Title: Human lobular breast carcinoma xenografts (MM134 and IPH) grown in mouse mammary ducts, with and without LOX inhibition and ovariectomy (1 to 465 of 2326)

Two human invasive lobular carcinoma models, MM134 and IPH, were grown as xenografts inside the milk ducts of mouse mammary glands. Lobular carcinomas characteristically lose E-cadherin (CDH1). The host mice were fed PXS-5505 or vehicle chow, and MM134 hosts were also studied with or without ovariectomy. PXS-5505 is a pan-lysyl oxidase inhibitor that blocks collagen cross-linking, and ovariectomy removes ovarian oestrogen. Whole-tumour lysates include mouse host tissue, so both human and mouse proteins were identified.

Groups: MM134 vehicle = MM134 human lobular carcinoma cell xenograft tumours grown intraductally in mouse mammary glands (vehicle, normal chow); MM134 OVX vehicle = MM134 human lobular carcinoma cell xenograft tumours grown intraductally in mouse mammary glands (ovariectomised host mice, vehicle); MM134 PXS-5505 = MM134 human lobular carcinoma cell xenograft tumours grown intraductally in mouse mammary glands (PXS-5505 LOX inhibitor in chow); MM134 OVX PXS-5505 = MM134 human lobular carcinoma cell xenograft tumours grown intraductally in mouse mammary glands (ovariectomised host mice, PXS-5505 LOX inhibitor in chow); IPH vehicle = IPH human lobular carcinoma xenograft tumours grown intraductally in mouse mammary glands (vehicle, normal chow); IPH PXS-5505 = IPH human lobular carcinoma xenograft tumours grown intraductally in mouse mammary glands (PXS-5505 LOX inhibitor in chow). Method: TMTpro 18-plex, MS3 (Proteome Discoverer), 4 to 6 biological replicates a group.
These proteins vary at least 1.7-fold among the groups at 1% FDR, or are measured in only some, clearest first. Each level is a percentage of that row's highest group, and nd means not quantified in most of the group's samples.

gene name	matched species	MM134 vehicle	MM134 OVX vehicle	MM134 PXS-5505	MM134 OVX PXS-5505	IPH vehicle	IPH PXS-5505
LCN2	Homo sapiens	1	2	1	1	100	71
ECM1	Homo sapiens	2	2	2	2	78	100
DHRS2	Homo sapiens	1	2	2	2	100	74
GSTM1	Homo sapiens	62	100	58	98	1	1
ARHGDIB	Homo sapiens	3	2	2	2	92	100
CFB	Homo sapiens	4	4	4	4	100	96
KMO	Homo sapiens	1	1	2	2	100	95
HSD17B12	Homo sapiens	3	3	2	3	100	89
HLA-DRA	Homo sapiens	1	1	1	1	61	100
APOD	Homo sapiens	2	3	3	4	100	83
MUCL1	Homo sapiens	2	3	2	3	99	100
RBP1	Homo sapiens	100	70	82	76	3	4
GSTT2B	Homo sapiens	100	89	99	94	5	3
ICAM1	Homo sapiens	3	3	2	3	100	85
PAPSS2	Homo sapiens	4	4	5	4	100	77
GSTM2	Homo sapiens	59	100	54	82	2	3
EIF2A	Homo sapiens	93	100	92	97	6	5
ABCB1	Homo sapiens	2	3	3	3	98	100
NOVA1	Homo sapiens	100	76	94	88	4	4
ITGB6	Homo sapiens	3	3	4	4	95	100
PSAT1	Homo sapiens	3	4	4	3	100	85
PDLIM1	Homo sapiens	3	4	5	4	90	100
PM20D2	Homo sapiens	4	6	5	4	81	100
OAS2	Homo sapiens	3	3	4	4	100	92
COMT	Homo sapiens	77	100	73	92	6	7
HLA-DPA1	Homo sapiens	5	6	5	4	94	100
EHHADH	Homo sapiens	4	4	5	6	100	82
ASS1	Homo sapiens	3	3	3	3	100	97
MAOB	Homo sapiens	6	5	5	6	70	100
NQO1	Homo sapiens	75	100	76	94	5	5
PHGDH	Homo sapiens	3	4	3	4	100	96
IFI35	Homo sapiens	2	2	2	2	65	100
KYNU	Homo sapiens	5	4	5	5	93	100
IVL	Homo sapiens	7	7	6	7	88	100
ECHDC1	Homo sapiens	5	5	6	5	100	98
PSPH	Homo sapiens	8	5	8	6	100	87
PECAM1	Homo sapiens	4	5	5	6	100	93
CLSTN2	Homo sapiens	100	61	88	70	7	5
APOBR	Homo sapiens	6	6	7	7	91	100
AKR1B10	Homo sapiens	4	4	4	4	100	95
AAMDC	Homo sapiens	100	93	83	90	6	6
STOM	Homo sapiens	5	5	5	7	100	84
S100A9	Homo sapiens	5	5	6	6	87	100
MX1	Homo sapiens	5	5	5	6	100	84
PROM1	Homo sapiens	4	5	5	6	100	81
GBP1	Homo sapiens	5	5	5	6	90	100
PIGR	Homo sapiens	4	4	4	4	99	100
LGALS3	Homo sapiens	6	6	6	6	73	100
CRABP1	Homo sapiens	100	64	84	76	5	6
CAPN2	Homo sapiens	5	7	7	7	100	82
PADI3	Homo sapiens	4	4	5	4	100	94
FGFR1	Homo sapiens	85	100	69	94	8	7
CD74	Homo sapiens	6	6	5	6	80	100
PRKAR2B	Homo sapiens	69	95	77	100	9	8
ATP2A3	Homo sapiens	5	7	6	7	100	96
HMGCS1	Homo sapiens	9	8	9	9	100	84
IFIT1	Homo sapiens	5	5	4	6	100	70
KRT7	Homo sapiens	8	12	8	10	100	98
SQLE	Homo sapiens	6	7	7	8	100	71
CRYBG1	Homo sapiens	8	6	7	7	100	87
PSMB10	Homo sapiens	7	7	7	5	100	89
ISG15	Homo sapiens	8	6	9	6	100	77
S100A8	Homo sapiens	5	6	6	6	100	98
CPLX2	Homo sapiens	100	72	58	78	5	5
KRT18	Homo sapiens	10	13	8	12	100	94
CES5A	Homo sapiens	62	61	100	52	6	5
CDKN2A	Homo sapiens	7	8	7	9	77	100
CALB2	Homo sapiens	6	7	9	5	100	86
APOBEC3G	Homo sapiens	100	93	70	83	6	7
DPP3	Homo sapiens	12	10	11	10	100	90
NMI	Homo sapiens	7	8	8	8	92	100
CHCHD6	Homo sapiens	76	93	79	100	9	12
FBXO2	Homo sapiens	79	100	66	98	8	8
TACSTD2	Homo sapiens	5	5	5	6	100	88
USP14	Homo sapiens	14	13	14	14	100	91
AKR7A3	Homo sapiens	100	66	98	58	8	9
ALDH7A1	Homo sapiens	100	90	78	84	11	12
GSTM4	Homo sapiens	59	100	48	75	4	3
HSD17B2	Homo sapiens	5	5	5	5	87	100
GBP2	Homo sapiens	8	8	10	9	98	100
PPP1R3D	Homo sapiens	87	99	88	100	11	13
RSF1	Homo sapiens	100	91	85	79	9	7
ARRB1	Homo sapiens	76	100	59	85	8	8
EFHD2	Homo sapiens	16	9	14	10	100	100
HOMER2	Homo sapiens	52	100	51	95	7	9
SPATS2L	Homo sapiens	9	8	9	7	100	88
RRBP1	Homo sapiens	18	12	14	12	93	100
SLC12A2	Homo sapiens	13	10	11	10	100	88
AMBP	Homo sapiens	83	66	100	74	7	8
DYNC1I1	Homo sapiens	44	100	42	92	7	9
PHYHD1	Homo sapiens	95	82	100	92	7	7
DDC	Homo sapiens	38	100	26	93	4	7
CRMP1	Homo sapiens	100	74	74	72	7	7
ABCA12	Homo sapiens	6	8	8	9	100	90
CLNS1A	Homo sapiens	100	94	96	100	15	13
SGK2	Homo sapiens	100	92	82	77	9	9
CTSB	Homo sapiens	68	53	100	55	7	7
TMEM165	Homo sapiens	8	7	8	8	100	84
Fgf13	Mus musculus	100	74	65	72	9	9
BAG4	Homo sapiens	100	76	90	76	12	12
DPYSL2	Homo sapiens	80	80	100	90	13	10
NAT1	Homo sapiens	12	15	9	12	100	100
CLU	Homo sapiens	12	17	11	17	100	93
VCAM1	Homo sapiens	7	7	10	8	72	100
ZYX	Homo sapiens	13	11	11	12	100	85
ACP3	Homo sapiens	12	11	13	11	100	94
QDPR	Homo sapiens	87	99	79	100	15	17
ACYP1	Homo sapiens	100	79	100	80	14	13
LRG1	Homo sapiens	7	8	10	10	88	100
PNMT	Homo sapiens	96	100	88	91	12	14
ATP6V0A4	Homo sapiens	11	8	13	8	100	91
CDH2	Homo sapiens	63	100	69	96	9	10
GSTK1	Homo sapiens	12	17	15	16	100	86
SNPH	Homo sapiens	8	7	7	9	100	80
NHERF2	Homo sapiens	16	11	13	11	100	81
IFIT3	Homo sapiens	6	7	5	7	79	100
HMGCR	Homo sapiens	9	10	10	11	100	84
ST3GAL1	Homo sapiens	10	8	11	9	96	100
APP	Homo sapiens	15	12	13	12	98	100
HTATIP2	Homo sapiens	10	9	8	6	100	98
PDZK1	Homo sapiens	78	6	100	5	3	3
USP9X	Homo sapiens	12	13	10	11	100	82
GP2	Homo sapiens	70	86	100	89	7	12
HSD17B1	Homo sapiens	17	16	16	13	98	100
SMPDL3B	Homo sapiens	100	45	79	48	11	9
SP6	Homo sapiens	13	11	13	12	100	85
SMCO3	Homo sapiens	100	9	34	11	3	2
PAAF1	Homo sapiens	100	63	84	61	13	14
CES3	Homo sapiens	18	15	17	17	100	98
PEX11A	Homo sapiens	9	10	9	8	95	100
FHIT	Homo sapiens	83	100	78	96	13	14
SERPINA3	Homo sapiens	90	42	100	45	8	8
SULT1A4	Homo sapiens	13	18	20	18	100	98
ENOSF1	Homo sapiens	11	12	9	13	100	89
CTH	Homo sapiens	100	96	92	90	18	15
CEACAM6	Homo sapiens	7	7	12	9	98	100
DDAH1	Homo sapiens	95	87	94	100	16	14
ZC2HC1A	Homo sapiens	100	93	79	69	11	9
SAMHD1	Homo sapiens	16	12	14	13	100	92
ERO1A	Homo sapiens	18	14	16	14	100	95
FLNA	Homo sapiens	24	11	21	12	100	74
NQO2	Homo sapiens	95	91	95	100	14	15
CDKN2C	Homo sapiens	100	69	88	74	15	15
ECHDC2	Homo sapiens	81	100	76	87	14	14
NAP1L4	Homo sapiens	100	75	78	71	15	14
MANBA	Homo sapiens	13	8	12	11	77	100
SORD	Homo sapiens	99	90	100	85	14	13
NAMPT	Homo sapiens	16	18	17	18	100	97
DTX3L	Homo sapiens	12	12	10	10	100	86
DHCR7	Homo sapiens	8	7	8	7	100	77
NMES1	Homo sapiens	16	21	13	21	100	96
MZB1	Homo sapiens	16	13	12	12	97	100
AKR7A2	Homo sapiens	85	79	100	90	15	15
POLR2M	Homo sapiens	100	90	70	89	15	16
PTGR1	Homo sapiens	100	98	71	92	14	14
Esr1	Mus musculus	76	46	100	40	7	9
MRI1	Homo sapiens	96	100	79	91	13	13
CAPS	Homo sapiens	17	15	20	15	100	91
PCSK1N	Homo sapiens	90	95	74	100	10	11
SLC12A8	Homo sapiens	13	13	12	12	100	99
CYP1B1	Homo sapiens	95	84	100	95	8	10
GALM	Homo sapiens	19	17	16	16	100	100
TES	Homo sapiens	12	17	15	17	100	92
SNCG	Homo sapiens	13	18	14	16	100	85
CLEC3B	Homo sapiens	100	72	81	76	16	14
CRYZ	Homo sapiens	100	96	94	92	16	18
CRKL	Homo sapiens	100	80	94	88	17	19
EVA1B	Homo sapiens	100	91	97	97	11	7
CEP43	Homo sapiens	84	62	100	63	12	12
PKIB	Homo sapiens	10	9	8	13	100	89
PTPRN2	Homo sapiens	86	100	67	93	13	12
ASH2L	Homo sapiens	100	70	89	73	17	16
ERBB2	Homo sapiens	7	9	10	9	81	100
CA2	Homo sapiens	86	80	100	89	15	14
TC2N	Homo sapiens	11	11	12	13	100	82
ACSS2	Homo sapiens	19	16	17	15	100	86
CAPN13	Homo sapiens	75	100	71	82	14	10
AIF1L	Homo sapiens	14	12	17	14	100	93
TTC38	Homo sapiens	100	94	87	97	21	17
GUSB	Homo sapiens	31	17	23	14	100	91
SHC1	Homo sapiens	22	17	19	15	100	80
LRP2	Homo sapiens	100	80	86	69	16	17
PLCD4	Homo sapiens	95	92	68	100	11	11
ASAP1	Homo sapiens	16	15	10	13	100	78
HLA-B	Homo sapiens	12	17	16	16	100	80
ANKRD30A	Homo sapiens	98	97	100	98	17	19
TNS3	Homo sapiens	100	80	88	76	11	11
DCPS	Homo sapiens	92	100	77	90	23	20
SEC63	Homo sapiens	14	10	9	8	100	84
PDXDC1	Homo sapiens	14	14	14	15	100	81
PTPRF	Homo sapiens	77	100	67	83	20	21
PTK2	Homo sapiens	25	19	20	16	97	100
AGR3	Homo sapiens	17	11	18	13	96	100
HMGB2	Homo sapiens	100	61	78	60	17	12
LDLR	Homo sapiens	16	15	20	17	100	77
ANXA3	Homo sapiens	11	15	14	17	91	100
PPFIA3	Homo sapiens	12	12	11	10	100	99
POR	Homo sapiens	18	15	17	16	100	86
CDKN1C	Homo sapiens	100	70	59	72	11	13
SARM1	Homo sapiens	100	86	75	75	13	15
ABCC1	Homo sapiens	17	16	19	17	100	92
CADPS	Homo sapiens	68	100	38	73	8	8
UBR7	Homo sapiens	100	72	85	82	19	20
YES1	Homo sapiens	11	16	14	15	98	100
PADI2	Homo sapiens	21	27	12	23	100	89
KIF1C	Homo sapiens	14	14	15	12	100	87
CCDC117	Homo sapiens	100	68	81	74	17	17
MTURN	Homo sapiens	76	100	67	95	15	18
KHK	Homo sapiens	100	83	69	79	13	12
PACSIN1	Homo sapiens	16	17	12	16	100	87
TLE3	Homo sapiens	100	88	79	75	16	16
DACH1	Homo sapiens	100	99	70	88	16	20
XDH	Homo sapiens	12	15	12	15	100	99
FKBP5	Homo sapiens	100	67	79	61	19	18
PDE5A	Homo sapiens	15	15	15	14	95	100
SOD3	Homo sapiens	12	16	17	14	100	92
FBXO3	Homo sapiens	94	93	76	100	20	18
FTO	Homo sapiens	100	71	74	70	19	18
Gdap1	Mus musculus	100	99	78	72	10	10
TRPT1	Homo sapiens	21	21	19	18	100	88
SMAP	Homo sapiens	100	73	72	69	23	20
APBB1	Homo sapiens	100	96	84	97	18	19
STING1	Homo sapiens	9	9	11	8	61	100
MXRA7	Homo sapiens	100	82	85	80	18	19
S100A14	Homo sapiens	19	18	18	18	100	88
NUBPL	Homo sapiens	74	100	79	100	16	18
CADPS2	Homo sapiens	20	16	20	17	100	98
SYTL2	Homo sapiens	17	13	15	16	97	100
TMCO1	Homo sapiens	23	16	16	15	96	100
ECI1	Homo sapiens	100	82	98	80	18	19
SLC16A3	Homo sapiens	13	14	12	14	100	87
HSP90B1	Homo sapiens	24	20	20	17	100	91
SVIL	Homo sapiens	21	16	20	14	100	87
TALDO1	Homo sapiens	100	93	88	91	24	25
EPHB4	Homo sapiens	12	16	17	16	97	100
Stk26	Mus musculus	19	18	19	20	98	100
MPST	Homo sapiens	100	88	87	79	26	23
ECHDC3	Homo sapiens	22	27	22	25	100	96
IMPA1	Homo sapiens	82	100	79	99	21	23
GNAO1	Homo sapiens	84	100	65	99	14	13
PVALB	Homo sapiens	100	94	69	97	14	16
SEPTIN5	Homo sapiens	100	81	86	75	14	15
SAMD9	Homo sapiens	20	22	24	22	100	93
NAPB	Homo sapiens	70	97	58	100	20	23
GYG1	Homo sapiens	61	100	73	100	18	19
HM13	Homo sapiens	24	21	21	22	99	100
SCLY	Homo sapiens	100	94	83	87	21	23
FSCN1	Homo sapiens	23	15	21	19	83	100
PSIP1	Homo sapiens	100	78	72	76	21	15
HDGFL3	Homo sapiens	86	100	62	99	14	15
NFASC	Homo sapiens	100	91	73	90	16	13
PALM	Homo sapiens	100	75	75	86	21	19
SLC38A1	Homo sapiens	24	17	19	15	100	92
MAPRE1	Homo sapiens	22	20	22	20	100	91
LAD1	Homo sapiens	19	15	22	15	100	89
SCYL1	Homo sapiens	17	12	15	11	100	89
Taok3	Mus musculus	26	24	25	25	100	92
UBA7	Homo sapiens	19	18	15	16	100	75
ITGAV	Homo sapiens	31	22	28	21	100	98
TGM2	Homo sapiens	16	17	21	24	77	100
SYN1	Homo sapiens	100	70	77	71	16	17
TBX3	Homo sapiens	100	98	95	85	15	17
IGF1R	Homo sapiens	100	63	77	61	18	16
TMEM132A	Homo sapiens	91	100	77	89	23	23
FGFR2	Homo sapiens	71	100	65	97	17	15
SPTBN4	Homo sapiens	100	98	53	79	12	12
PLPBP	Homo sapiens	100	88	72	83	22	21
CD47	Homo sapiens	26	12	18	14	81	100
P4HA2	Homo sapiens	26	22	25	23	100	85
ARID1A	Homo sapiens	100	78	77	79	22	20
PMM2	Homo sapiens	22	18	21	21	100	83
CASP10	Homo sapiens	13	13	11	17	82	100
GSTZ1	Homo sapiens	26	29	25	29	97	100
LAP3	Homo sapiens	18	28	25	29	99	100
DYNC1LI1	Homo sapiens	21	21	20	19	95	100
IRF5	Homo sapiens	20	18	23	23	100	81
RYBP	Homo sapiens	97	97	81	100	22	23
PRPS2	Homo sapiens	19	13	22	16	95	100
SLC38A10	Homo sapiens	26	22	22	23	100	83
OCC1	Homo sapiens	100	87	94	96	20	30
RAB5IF	Homo sapiens	29	25	27	25	97	100
CST4	Homo sapiens	16	97	15	100	5	5
CASK	Homo sapiens	16	20	17	21	100	92
S100A6	Homo sapiens	12	15	11	16	85	100
MAPKAPK2	Homo sapiens	10	14	18	15	100	92
PARP9	Homo sapiens	17	18	16	15	100	78
PRDX5	Homo sapiens	28	29	25	30	100	99
NMNAT3	Homo sapiens	84	100	69	71	14	12
RMDN1	Homo sapiens	87	100	83	90	28	25
MDP1	Homo sapiens	100	91	96	93	21	25
CIRBP	Homo sapiens	91	95	98	100	28	23
MAN1A1	Homo sapiens	18	17	16	18	95	100
PTPRD	Homo sapiens	82	100	67	88	21	30
HLA-C	Homo sapiens	21	17	15	15	100	96
MAP2K4	Homo sapiens	17	23	34	23	100	86
PSMB9	Homo sapiens	29	24	21	23	92	100
LGALS3BP	Homo sapiens	31	22	29	24	100	91
Abracl	Mus musculus	13	16	14	16	100	99
ARHGAP29	Homo sapiens	18	22	23	18	100	95
P4HB	Homo sapiens	32	29	28	30	100	97
TACC1	Homo sapiens	31	17	23	14	100	98
CDKN1B	Homo sapiens	61	100	45	96	19	18
STMN1	Homo sapiens	100	47	85	46	18	18
RAP1GDS1	Homo sapiens	50	100	41	75	15	15
REL	Homo sapiens	23	20	22	21	84	100
GNPDA2	Homo sapiens	19	20	22	21	100	94
HMGB3	Homo sapiens	47	22	36	21	78	100
TIGAR	Homo sapiens	25	21	24	21	100	99
BCAP29	Homo sapiens	20	19	12	14	100	91
NSD3	Homo sapiens	99	78	100	75	22	21
IFI30	Homo sapiens	12	11	12	11	100	82
NIBAN1	Homo sapiens	85	80	100	72	15	16
INSR	Homo sapiens	27	26	25	26	99	100
TOLLIP	Homo sapiens	100	94	86	100	23	21
RAB29	Homo sapiens	17	21	23	21	100	97
GMPR	Homo sapiens	25	16	21	16	100	79
SERPINI1	Homo sapiens	91	100	63	91	20	21
TPBG	Homo sapiens	97	43	100	41	16	14
CSTF2T	Homo sapiens	100	71	74	71	24	20
ANKRD13D	Homo sapiens	100	93	91	88	23	23
GATA3	Homo sapiens	93	100	90	74	11	14
MPI	Homo sapiens	83	100	73	86	26	23
DNALI1	Homo sapiens	100	69	79	67	20	20
CNN3	Homo sapiens	32	22	27	20	100	82
CMBL	Homo sapiens	87	100	76	100	26	29
SRI	Homo sapiens	94	86	100	84	27	24
PDCD4	Homo sapiens	100	63	95	68	21	19
MUC5AC	Homo sapiens	46	100	72	98	8	8
DAZAP1	Homo sapiens	100	73	70	62	22	15
C1orf21	Homo sapiens	100	62	94	65	20	20
PRMT6	Homo sapiens	100	74	75	84	19	21
ZNF703	Homo sapiens	100	41	95	38	16	17
S100A11	Homo sapiens	27	20	29	24	100	90
HYOU1	Homo sapiens	36	27	32	27	100	94
RAB6A	Homo sapiens	100	73	72	75	23	24
UBE2J1	Homo sapiens	23	26	24	26	100	92
DNMT3A	Homo sapiens	100	66	91	73	25	20
SLC16A2	Homo sapiens	44	100	52	79	15	14
PAK1	Homo sapiens	100	74	86	70	26	22
PXMP4	Homo sapiens	17	18	16	20	100	94
PPL	Homo sapiens	26	36	23	34	100	92
PCBD1	Homo sapiens	100	70	85	76	19	21
IKBKB	Homo sapiens	21	24	21	24	100	98
SERPINH1	Homo sapiens	100	71	96	66	22	23
PLCB3	Homo sapiens	31	25	29	27	100	88
RNF170	Homo sapiens	17	15	12	14	99	100
ACSL1	Homo sapiens	14	12	14	12	100	78
MYO9B	Homo sapiens	24	23	23	20	100	93
MVK	Homo sapiens	23	24	20	23	100	77
NSDHL	Homo sapiens	17	15	14	14	100	94
WDR54	Homo sapiens	100	86	77	92	26	23
KRT8	Homo sapiens	19	30	20	26	100	98
ATP13A1	Homo sapiens	23	19	27	18	100	84
MAP3K20	Homo sapiens	27	24	35	24	100	93
EFNB1	Homo sapiens	100	34	44	45	11	12
SYNJ2	Homo sapiens	26	22	24	19	100	85
FLNB	Homo sapiens	100	61	95	63	19	18
TJP3	Homo sapiens	22	24	29	24	100	91
PALM2AKAP2	Homo sapiens	100	89	65	71	12	18
ITPRID2	Homo sapiens	25	28	25	35	99	100
NUDT4	Homo sapiens	100	93	61	87	24	22
Rerg	Mus musculus	100	69	92	72	23	19
UBQLN4	Homo sapiens	100	88	91	94	29	24
RNF169	Homo sapiens	100	87	92	89	20	18
HMOX1	Homo sapiens	67	100	48	99	15	12
GLB1	Homo sapiens	30	29	28	29	100	89
EPS8L1	Homo sapiens	39	28	34	31	100	99
MT-CO2	Homo sapiens	24	24	28	26	100	100
TDP2	Homo sapiens	100	92	89	97	28	28
Dlg3	Mus musculus	85	93	74	100	29	25
PTBP2	Homo sapiens	23	27	23	29	92	100
PEBP4	Homo sapiens	64	100	54	75	10	11
SLC12A9	Homo sapiens	23	20	20	19	100	78
MGMT	Homo sapiens	100	100	89	87	23	21
CTTN	Homo sapiens	91	84	97	100	27	25
FAH	Homo sapiens	68	100	72	82	24	24
VPS26C	Homo sapiens	99	99	94	100	19	19
BCAP31	Homo sapiens	35	19	18	18	100	96
STMN3	Homo sapiens	100	80	73	74	24	23
RCC2	Homo sapiens	100	62	71	68	25	20
EMSY	Homo sapiens	100	83	85	70	17	17
OPLAH	Homo sapiens	9	8	7	9	41	100
XPO7	Homo sapiens	99	100	92	92	20	19
THBS1	Homo sapiens	100	62	90	53	15	16
ATXN10	Homo sapiens	100	92	85	87	24	22
TBC1D1	Homo sapiens	20	18	19	19	100	100
KIF5C	Homo sapiens	31	28	26	32	81	100
CYP51A1	Homo sapiens	21	14	20	14	100	66
GPD1L	Homo sapiens	19	23	21	21	100	96
GPATCH2	Homo sapiens	29	31	28	30	94	100
PBXIP1	Homo sapiens	28	23	24	23	100	98
OCIAD2	Homo sapiens	28	19	29	20	100	97
FBLL1	Homo sapiens	66	92	49	100	19	18
AIP	Homo sapiens	100	99	89	89	33	30
ANKZF1	Homo sapiens	30	24	25	27	99	100
GNG12	Homo sapiens	100	100	97	97	26	27
HK2	Homo sapiens	21	22	23	20	100	77
HCCS	Homo sapiens	32	23	23	22	100	84
STC2	Homo sapiens	69	12	100	8	7	6
VAT1	Homo sapiens	97	97	80	100	24	25
Dpy30	Mus musculus	100	83	99	88	29	25
FOXP1	Homo sapiens	100	90	84	91	23	21
TAMM41	Homo sapiens	21	22	21	18	100	89
ZNF622	Homo sapiens	36	23	27	18	93	100
TBC1D9	Homo sapiens	19	19	16	20	100	98
RAVER2	Homo sapiens	95	100	88	93	20	21
ECHS1	Homo sapiens	96	100	85	97	41	34
GPR107	Homo sapiens	22	21	20	19	100	78
AIFM1	Homo sapiens	43	38	34	41	100	99
Pdzk1	Mus musculus	87	10	100	9	8	12
COX5B	Homo sapiens	38	27	30	32	100	99
NAP1L1	Homo sapiens	100	76	95	79	27	25
FNBP1	Homo sapiens	25	20	22	20	89	100
C6orf132	Homo sapiens	26	24	21	26	100	85
CD59	Homo sapiens	97	99	96	100	28	30
ENG	Homo sapiens	23	23	23	20	82	100
NVL	Homo sapiens	23	20	23	20	100	91
CDIPT	Homo sapiens	78	100	80	72	32	17
EPPK1	Homo sapiens	25	26	26	26	100	99
ALB	Homo sapiens	65	58	100	71	14	13
TYMP	Homo sapiens	26	38	21	33	100	97
HUS1	Homo sapiens	100	99	86	83	24	28
Prkar1b	Mus musculus	32	29	25	20	100	91
GOLPH3L	Homo sapiens	31	36	28	36	100	97
CAMK2N1	Homo sapiens	87	100	66	92	24	27
GOPC	Homo sapiens	25	24	24	26	99	100
GALNT3	Homo sapiens	20	20	24	19	100	88
TMC4	Homo sapiens	24	30	30	30	92	100
NCS1	Homo sapiens	37	20	38	24	90	100
SWAP70	Homo sapiens	28	33	32	34	100	92
DPCD	Homo sapiens	100	83	86	86	32	32
NMD3	Homo sapiens	33	24	27	21	100	95
PTMS	Homo sapiens	87	92	65	100	27	28
PRDX2	Homo sapiens	100	87	95	89	29	30
DBI	Homo sapiens	36	30	30	32	100	99
STAT1	Homo sapiens	25	20	25	21	100	78
HNRNPDL	Homo sapiens	100	79	83	74	39	33
VASP	Homo sapiens	36	31	29	30	100	89
THYN1	Homo sapiens	100	81	74	74	23	25
HIRIP3	Homo sapiens	100	71	84	62	25	27
NCAM2	Homo sapiens	21	22	15	20	100	81
PCP4L1	Homo sapiens	17	40	17	38	91	100
MOCS2	Homo sapiens	83	100	70	95	32	29
PGM1	Homo sapiens	60	100	58	91	30	28
ACAT2	Homo sapiens	100	75	86	71	29	22
MAPK8IP3	Homo sapiens	28	32	28	32	100	93
NUDT19	Homo sapiens	23	22	23	21	100	59
MRPL43	Homo sapiens	100	73	49	52	20	18
BSG	Homo sapiens	42	27	31	26	95	100
SIL1	Homo sapiens	34	30	31	28	100	89
ACP2	Homo sapiens	35	26	29	31	100	94
CST3	Homo sapiens	50	90	48	100	26	24
CCDC91	Homo sapiens	78	100	83	94	27	28
COA4	Homo sapiens	100	77	83	80	26	25
SYVN1	Homo sapiens	31	28	36	30	94	100
CYBC1	Homo sapiens	21	20	19	19	100	90
IAH1	Homo sapiens	94	100	92	100	34	28
ERAP1	Homo sapiens	25	25	21	24	100	98
TCEA1	Homo sapiens	99	86	93	100	34	29
MAP1B	Homo sapiens	18	34	20	39	100	100
BORCS7	Homo sapiens	77	90	84	100	38	30
ACBD7	Homo sapiens	99	71	100	71	25	23
CIB1	Homo sapiens	35	35	34	33	100	98
ASAH1	Homo sapiens	33	32	29	31	100	92
BLMH	Homo sapiens	85	95	87	100	26	27

The most variable proteins mainly separate the two tumour models. The IPH tumours are high in LCN2, ECM1, DHRS2, CFB, HLA-DRA, ICAM1, ABCB1 and the serine-synthesis enzymes PHGDH and PSAT1, while MM134 tumours are high in GSTM1, GSTM2, RBP1, NQO1 and COMT. These differences reflect the identity of the tumour model, not treatment. Within MM134, GSTM1 and GSTM2 are higher in tumours from ovariectomised hosts, with or without PXS-5505.